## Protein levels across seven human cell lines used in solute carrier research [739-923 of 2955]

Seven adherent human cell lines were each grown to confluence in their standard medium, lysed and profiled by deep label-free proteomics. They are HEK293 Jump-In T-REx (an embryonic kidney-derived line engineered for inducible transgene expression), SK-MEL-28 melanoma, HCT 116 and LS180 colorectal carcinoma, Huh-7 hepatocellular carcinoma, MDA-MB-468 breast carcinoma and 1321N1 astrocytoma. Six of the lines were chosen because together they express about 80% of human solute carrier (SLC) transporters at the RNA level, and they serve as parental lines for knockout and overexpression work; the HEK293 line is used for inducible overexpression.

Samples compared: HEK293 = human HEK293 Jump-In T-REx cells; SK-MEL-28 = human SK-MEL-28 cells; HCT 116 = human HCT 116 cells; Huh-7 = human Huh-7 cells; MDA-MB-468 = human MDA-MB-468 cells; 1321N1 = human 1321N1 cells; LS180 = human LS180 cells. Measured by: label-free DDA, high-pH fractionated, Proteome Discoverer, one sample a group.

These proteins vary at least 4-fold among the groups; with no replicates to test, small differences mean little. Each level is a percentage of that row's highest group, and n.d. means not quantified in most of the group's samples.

gene	accession	description	HEK293	SK-MEL-28	HCT 116	Huh-7	MDA-MB-468	1321N1	LS180
TSEN2	Q8NCE0	tRNA-splicing endonuclease subunit Sen2	11	7	12	7	3	100	5
MRI1	Q9BV20	Methylthioribose-1-phosphate isomerase	89	23	27	40	92	100	53
ARHGAP29	Q52LW3	Rho GTPase-activating protein 29	19	8	100	35	46	72	14
RAB32	Q13637	Ras-related protein Rab-32	13	100	2	32	<1	17	19
LSM2	Q9Y333	U6 snRNA-associated Sm-like protein LSm2	21	25	29	21	33	100	34
GSTM3	P21266	Glutathione S-transferase Mu 3	34	29	3	100	38	3	26
CEACAM1	P13688	Cell adhesion molecule CEACAM1	<1	100	<1	8	3	<1	3
EPS8L1	Q8TE68	Epidermal growth factor receptor kinase substrate 8-like protein 1	7	4	7	1	100	3	9
BICD2	Q8TD16	Protein bicaudal D homolog 2	49	48	35	36	29	100	7
VSNL1	P62760	Visinin-like protein 1	2	2	15	100	22	19	36
PBXIP1	Q96AQ6	Pre-B-cell leukemia transcription factor-interacting protein 1	12	70	18	100	18	31	19
GALE	Q14376	UDP-glucose 4-epimerase	18	54	72	28	52	100	66
LOXL3	P58215	Lysyl oxidase homolog 3	2	11	3	2	1	100	<1
FKBP11	Q9NYL4	Peptidyl-prolyl cis-trans isomerase FKBP11	14	35	1	100	<1	<1	4
TPP1	O14773	Tripeptidyl-peptidase 1	20	91	22	60	21	21	100
SDCBP	O00560	Syntenin-1	16	100	8	47	4	51	3
CTSC	P53634	Dipeptidyl peptidase 1	28	100	17	30	60	15	77
LAMP1	P11279	Lysosome-associated membrane glycoprotein 1	20	65	78	100	55	68	40
ABHD14B	Q96IU4	Putative protein-lysine deacylase ABHD14B	11	75	76	26	49	36	100
GPNMB	Q14956	Transmembrane glycoprotein NMB	<1	100	<1	2	<1	12	<1
PPP2R2A	P63151	Serine/threonine-protein phosphatase 2A 55 kDa regulatory subunit B alpha isoform	57	38	59	100	50	70	23
PCYT2	Q99447	Ethanolamine-phosphate cytidylyltransferase	22	47	93	100	55	22	85
CLCC1	Q96S66	Chloride channel CLIC-like protein 1	32	41	7	31	100	27	29
DENND4C	Q5VZ89	DENN domain-containing protein 4C	21	27	23	32	19	18	100
INPP5F	Q9Y2H2	Phosphatidylinositide phosphatase SAC2	18	100	12	9	6	11	7
NDUFA11	Q86Y39	NADH dehydrogenase [ubiquinone] 1 alpha subcomplex subunit 11	2	2	1	100	4	2	2
EPB41L1	Q9H4G0	Band 4.1-like protein 1	5	23	23	11	100	26	35
RRAGA	Q7L523	Ras-related GTP-binding protein A	28	100	4	3	11	5	3
OCIAD1	Q9NX40	OCIA domain-containing protein 1	81	69	100	19	39	56	45
TGM2	P21980	Protein-glutamine gamma-glutamyltransferase 2	2	5	16	100	3	1	<1
ARPC5	O15511	Actin-related protein 2/3 complex subunit 5	14	100	23	67	31	45	57
PSMB8	P28062	Proteasome subunit beta type-8	1	42	1	5	100	25	56
RPS28	P62857	Small ribosomal subunit protein eS28	27	42	61	30	77	18	100
PKP3	Q9Y446	Plakophilin-3	7	12	93	8	100	16	91
ALDH1L1	O75891	Cytosolic 10-formyltetrahydrofolate dehydrogenase	3	9	12	16	3	13	100
TACC2	O95359	Transforming acidic coiled-coil-containing protein 2	6	22	21	12	31	19	100
NKRF	O15226	NF-kappa-B-repressing factor	65	57	80	39	100	25	52
ARPC1A	Q92747	Actin-related protein 2/3 complex subunit 1A	84	31	27	39	92	24	100
AP1S2	P56377	AP-1 complex subunit sigma-2	6	20	3	98	<1	13	100
TNS4	Q8IZW8	Tensin-4	5	2	6	6	6	<1	100
NLRP2	Q9NX02	NACHT, LRR and PYD domains-containing protein 2	4	10	89	2	100	3	14
STIM1	Q13586	Stromal interaction molecule 1	37	100	19	13	41	19	29
GPX1	P07203	Glutathione peroxidase 1	17	100	27	18	61	50	55
AGMAT	Q9BSE5	Guanidino acid hydrolase, mitochondrial	2	<1	2	100	16	<1	31
CHP1	Q99653	Calcineurin B homologous protein 1	23	100	65	57	33	81	35
CLCN7	P51798	H(+)/Cl(-) exchange transporter 7	11	100	10	22	4	32	11
RBM8A	Q9Y5S9	RNA-binding protein 8A	21	36	100	49	88	43	95
TDRD7	Q8NHU6	Tudor domain-containing protein 7	27	100	20	19	22	11	13
MACROH2A2	Q9P0M6	Core histone macro-H2A.2	100	8	37	42	68	7	77
DPM1	O60762	Dolichol-phosphate mannosyltransferase subunit 1	47	33	100	81	50	16	38
ANKRD17	O75179	Ankyrin repeat domain-containing protein 17	34	37	100	21	33	68	48
TRIP6	Q15654	Thyroid receptor-interacting protein 6	80	39	63	87	73	100	24
DDX31	Q9H8H2	ATP-dependent DNA helicase DDX31	24	100	59	97	27	72	30
IRF2BP1	Q8IU81	Interferon regulatory factor 2-binding protein 1	34	100	27	20	27	23	32
TKFC	Q3LXA3	Triokinase/FMN cyclase	30	14	47	64	64	21	100
ERGIC1	Q969X5	Endoplasmic reticulum-Golgi intermediate compartment protein 1	24	49	20	100	57	52	78
PPP1R13L	Q8WUF5	RelA-associated inhibitor	10	11	33	20	100	21	21
HMOX1	P09601	Heme oxygenase 1	16	100	29	42	32	74	3
TRIP10	Q15642	Cdc42-interacting protein 4	16	100	57	33	54	39	51
PTGFRN	Q9P2B2	Prostaglandin F2 receptor negative regulator	64	75	82	34	100	6	90
MESD	Q14696	LRP chaperone MESD	33	100	34	51	23	67	58
BROX	Q5VW32	BRO1 domain-containing protein BROX	61	33	28	24	100	22	55
GAPDHS	O14556	Glyceraldehyde-3-phosphate dehydrogenase, testis-specific	2	100	11	<1	3	3	5
MECP2	P51608	Methyl-CpG-binding protein 2	27	52	21	21	100	17	19
PCNT	O95613	Pericentrin	100	55	25	37	50	74	30
BDH1	Q02338	D-beta-hydroxybutyrate dehydrogenase, mitochondrial	2	37	13	5	19	7	100
ALDH6A1	Q02252	Methylmalonate-semialdehyde/malonate-semialdehyde dehydrogenase [acylating], mitochondrial	60	12	20	100	65	12	99
LOX	P28300	Protein-lysine 6-oxidase	1	1	3	7	2	100	1
ZNF566	Q969W8	Zinc finger protein 566	100	<1	5	<1	<1	<1	1
HMOX2	P30519	Heme oxygenase 2	38	93	67	37	8	68	100
EPHB2	P29323	Ephrin type-B receptor 2	3	<1	8	7	21	18	100
ARHGDIB	P52566	Rho GDP-dissociation inhibitor 2	3	<1	2	25	100	21	9
DCXR	Q7Z4W1	L-xylulose reductase	100	17	80	40	55	27	53
RPL37	P61927	Large ribosomal subunit protein eL37	100	41	69	57	16	35	38
ITGA5	P08648	Integrin alpha-5	15	5	18	38	5	100	2
WDFY1	Q8IWB7	WD repeat and FYVE domain-containing protein 1	19	100	16	22	13	31	29
EBP	Q15125	3-beta-hydroxysteroid-Delta(8),Delta(7)-isomerase	28	16	15	100	43	1	39
FANCI	Q9NVI1	Fanconi anemia group I protein	100	75	54	50	21	92	39
SEC62	Q99442	Translocation protein SEC62	24	100	29	68	15	20	13
CROCC	Q5TZA2	Rootletin	32	100	28	14	11	18	25
CBX5	P45973	Chromobox protein homolog 5	32	14	24	100	68	50	31
STRBP	Q96SI9	Spermatid perinuclear RNA-binding protein	93	11	28	78	62	24	100
NPTN	Q9Y639	Neuroplastin	26	52	23	100	26	32	27
KIF23	Q02241	Kinesin-like protein KIF23	100	36	53	47	38	69	13
MORC2	Q9Y6X9	ATPase MORC2	21	61	20	100	45	64	26
ARHGAP18	Q8N392	Rho GTPase-activating protein 18	13	27	100	92	19	54	24
GJA1	P17302	Gap junction alpha-1 protein	5	<1	<1	100	2	12	5
AP1M1	Q9BXS5	AP-1 complex subunit mu-1	38	24	30	100	17	58	17
SKIC2	Q15477	Superkiller complex protein 2	90	100	22	27	59	18	17
PVR	P15151	Poliovirus receptor	13	47	20	100	24	27	19
ITGB3	P05106	Integrin beta-3	2	100	2	5	2	2	<1
STK39	Q9UEW8	STE20/SPS1-related proline-alanine-rich protein kinase	100	13	60	12	10	21	57
P3H2	Q8IVL5	Prolyl 3-hydroxylase 2	6	17	6	35	9	100	4
YAP1	P46937	Transcriptional coactivator YAP1	11	30	34	39	100	34	34
ADAM9	Q13443	Disintegrin and metalloproteinase domain-containing protein 9	20	22	32	100	24	32	41
RDH14	Q9HBH5	Retinol dehydrogenase 14	15	75	100	9	23	15	17
MTA1	Q13330	Metastasis-associated protein MTA1	100	21	66	25	42	84	49
TIMM13	Q9Y5L4	Mitochondrial import inner membrane translocase subunit Tim13	19	29	30	29	100	40	43
MAOA	P21397	Amine oxidase [flavin-containing] A	100	41	8	16	1	6	17
RPL26	P61254	Large ribosomal subunit protein uL24	39	40	19	22	9	9	100
SEMA4D	Q92854	Semaphorin-4D	1	100	<1	1	2	<1	<1
BRD2	P25440	Bromodomain-containing protein 2	100	37	60	17	27	50	40
PIN4	Q9Y237	Peptidyl-prolyl cis-trans isomerase NIMA-interacting 4	100	22	21	17	32	9	19
M6PR	P20645	Cation-dependent mannose-6-phosphate receptor	68	100	39	44	52	39	22
PYCARD	Q9ULZ3	Apoptosis-associated speck-like protein containing a CARD	6	100	2	3	16	14	14
SH3BGRL3	Q9H299	SH3 domain-binding glutamic acid-rich-like protein 3	9	100	30	14	20	74	13
MCCC1	Q96RQ3	Methylcrotonoyl-CoA carboxylase subunit alpha, mitochondrial	19	100	23	47	29	20	83
TPM1	P09493	Tropomyosin alpha-1 chain	28	4	4	17	100	63	35
ADD3	Q9UEY8	Gamma-adducin	32	37	16	100	15	36	82
COA4	Q9NYJ1	Cytochrome c oxidase assembly factor 4 homolog, mitochondrial	2	100	2	8	4	1	4
ARMC6	Q6NXE6	Armadillo repeat-containing protein 6	52	82	35	100	77	80	23
PFDN4	Q9NQP4	Prefoldin subunit 4	11	41	22	13	12	100	10
MRE11	P49959	Double-strand break repair protein MRE11	100	56	17	56	39	47	27
PRPS1	P60891	Ribose-phosphate pyrophosphokinase 1	100	74	86	74	62	21	57
TM9SF4	Q92544	Transmembrane 9 superfamily member 4	24	62	40	100	20	35	28
TMEM63B	Q5T3F8	Mechanosensitive cation channel TMEM63B	4	6	100	4	5	5	9
HGD	Q93099	Homogentisate 1,2-dioxygenase	<1	6	<1	100	<1	<1	3
KIF13B	Q9NQT8	Kinesin-like protein KIF13B	27	20	19	100	84	24	53
ARPC5L	Q9BPX5	Actin-related protein 2/3 complex subunit 5-like protein	14	45	30	32	37	100	38
KIF22	Q14807	Kinesin-like protein KIF22	51	16	63	45	19	100	15
PI4K2B	Q8TCG2	Phosphatidylinositol 4-kinase type 2-beta	4	7	45	100	7	4	10
DENR	O43583	Density-regulated protein	59	47	24	37	75	100	49
CXADR	P78310	Coxsackievirus and adenovirus receptor	36	14	14	100	57	6	18
AZGP1	P25311	Zinc-alpha-2-glycoprotein	<1	2	<1	<1	100	2	9
CIT	O14578	Citron Rho-interacting kinase	70	65	36	67	17	100	32
RCN2	Q14257	Reticulocalbin-2	53	100	31	28	23	13	27
JPT1	Q9UK76	Jupiter microtubule associated homolog 1	39	8	100	32	77	38	78
ARHGEF28	Q8N1W1	Rho guanine nucleotide exchange factor 28	8	100	4	10	14	66	6
NPC1	O15118	NPC intracellular cholesterol transporter 1	26	63	13	49	10	100	36
APP	P05067	Amyloid-beta precursor protein	23	44	28	100	52	42	18
S100A4	P26447	Protein S100-A4	2	2	100	4	34	28	26
RFK	Q969G6	Riboflavin kinase	19	100	11	11	1	12	7
PAK1IP1	Q9NWT1	p21-activated protein kinase-interacting protein 1	100	19	23	20	72	28	47
P4HA2	O15460	Prolyl 4-hydroxylase subunit alpha-2	65	76	31	100	38	31	20
SNX9	Q9Y5X1	Sorting nexin-9	47	100	41	32	24	19	59
BAIAP2L1	Q9UHR4	BAR/IMD domain-containing adapter protein 2-like 1	35	100	61	96	89	12	56
ME1	P48163	NADP-dependent malic enzyme	66	65	82	96	34	20	100
PLOD2	O00469	Procollagen-lysine,2-oxoglutarate 5-dioxygenase 2	29	100	16	90	34	88	9
APOD	P05090	Apolipoprotein D	2	100	<1	2	<1	21	4
IRF2BP2	Q7Z5L9	Interferon regulatory factor 2-binding protein 2	52	21	38	74	82	58	100
WRNIP1	Q96S55	ATPase WRNIP1	41	41	73	20	100	26	54
BIN1	O00499	Myc box-dependent-interacting protein 1	3	8	16	100	3	35	24
EMG1	Q92979	Ribosomal RNA small subunit methyltransferase NEP1	24	41	100	36	15	79	48
PLCG2	P16885	1-phosphatidylinositol 4,5-bisphosphate phosphodiesterase gamma-2	18	7	33	7	100	11	11
SF3B4	Q15427	Splicing factor 3B subunit 4	35	51	22	35	100	48	36
PPCS	Q9HAB8	Phosphopantothenate--cysteine ligase	22	45	39	24	100	13	86
KANK2	Q63ZY3	KN motif and ankyrin repeat domain-containing protein 2	17	20	38	34	36	100	21
QKI	Q96PU8	KH domain-containing RNA-binding protein QKI	45	54	11	100	9	61	10
KCNAB2	Q13303	Voltage-gated potassium channel subunit beta-2	1	100	25	2	4	2	7
HLA-A	P04439	HLA class I histocompatibility antigen, A alpha chain	2	<1	1	1	100	3	<1
DNPH1	O43598	5-hydroxymethyl-dUMP N-hydrolase	70	30	46	29	79	6	100
WFS1	O76024	Wolframin	8	17	14	100	12	8	35
AKR1C3	P42330	Aldo-keto reductase family 1 member C3	1	<1	2	3	9	2	100
ATP6V0A1	Q93050	V-type proton ATPase 116 kDa subunit a 1	58	100	31	44	15	22	52
RPL36A	P83881	Large ribosomal subunit protein eL42	47	33	100	53	40	25	12
PFKFB2	O60825	6-phosphofructo-2-kinase/fructose-2,6-bisphosphatase 2	13	33	25	10	100	5	68
HAUS3	Q68CZ6	HAUS augmin-like complex subunit 3	19	6	100	16	8	48	61
ITGA3	P26006	Integrin alpha-3	11	55	80	25	13	100	35
PPP3CA	Q08209	Protein phosphatase 3 catalytic subunit alpha	16	44	100	36	53	45	51
FAM83H	Q6ZRV2	Protein FAM83H	21	35	47	25	100	6	84
GAA	P10253	Lysosomal alpha-glucosidase	92	15	59	70	100	20	63
NDUFA13	Q9P0J0	NADH dehydrogenase [ubiquinone] 1 alpha subcomplex subunit 13	47	62	32	33	49	24	100
PDLIM4	P50479	PDZ and LIM domain protein 4	1	100	5	3	1	3	3
ACOT13	Q9NPJ3	Acyl-coenzyme A thioesterase 13	31	47	21	30	100	33	44
FERMT1	Q9BQL6	Fermitin family homolog 1	30	1	19	4	7	8	100
UCK2	Q9BZX2	Uridine-cytidine kinase 2	19	9	35	18	33	100	8
JAG1	P78504	Protein jagged-1	4	3	9	100	1	4	13
RNF114	Q9Y508	E3 ubiquitin-protein ligase RNF114	19	73	36	47	55	100	14
CALB2	P22676	Calretinin	3	2	3	<1	2	4	100
DOK1	Q99704	Docking protein 1	4	2	7	9	7	100	11
ABCD1	P33897	ATP-binding cassette sub-family D member 1	9	100	2	14	12	5	5
ADPRS	Q9NX46	ADP-ribosylhydrolase ARH3	49	52	33	25	100	60	26
PPP2R5E	Q16537	Serine/threonine-protein phosphatase 2A 56 kDa regulatory subunit epsilon isoform	33	30	35	100	18	46	32
SLC16A1	P53985	Monocarboxylate transporter 1	90	44	69	44	13	33	100
MFN1	Q8IWA4	Mitofusin-1	100	27	17	73	9	35	13
FNDC3B	Q53EP0	Fibronectin type III domain-containing protein 3B	45	65	28	100	38	52	15
TP53	P04637	Cellular tumor antigen p53	100	8	8	37	93	20	22
BAX	Q07812	Apoptosis regulator BAX	52	100	33	79	38	46	9
PPP1R18	Q6NYC8	Phostensin	12	100	24	20	31	47	11
CARM1	Q86X55	Histone-arginine methyltransferase CARM1	44	23	49	19	37	40	100
SEPTIN6	Q14141	Septin-6	30	46	6	12	100	4	10
DUS1L	Q6P1R4	tRNA-dihydrouridine(16/17) synthase [NAD(P)(+)]-like	33	82	100	14	12	9	16
POLRMT	O00411	DNA-directed RNA polymerase, mitochondrial	100	48	78	45	25	37	85
CD109	Q6YHK3	CD109 antigen	14	100	52	29	36	34	29
KMT2A	Q03164	Histone-lysine N-methyltransferase 2A	48	25	59	22	100	38	35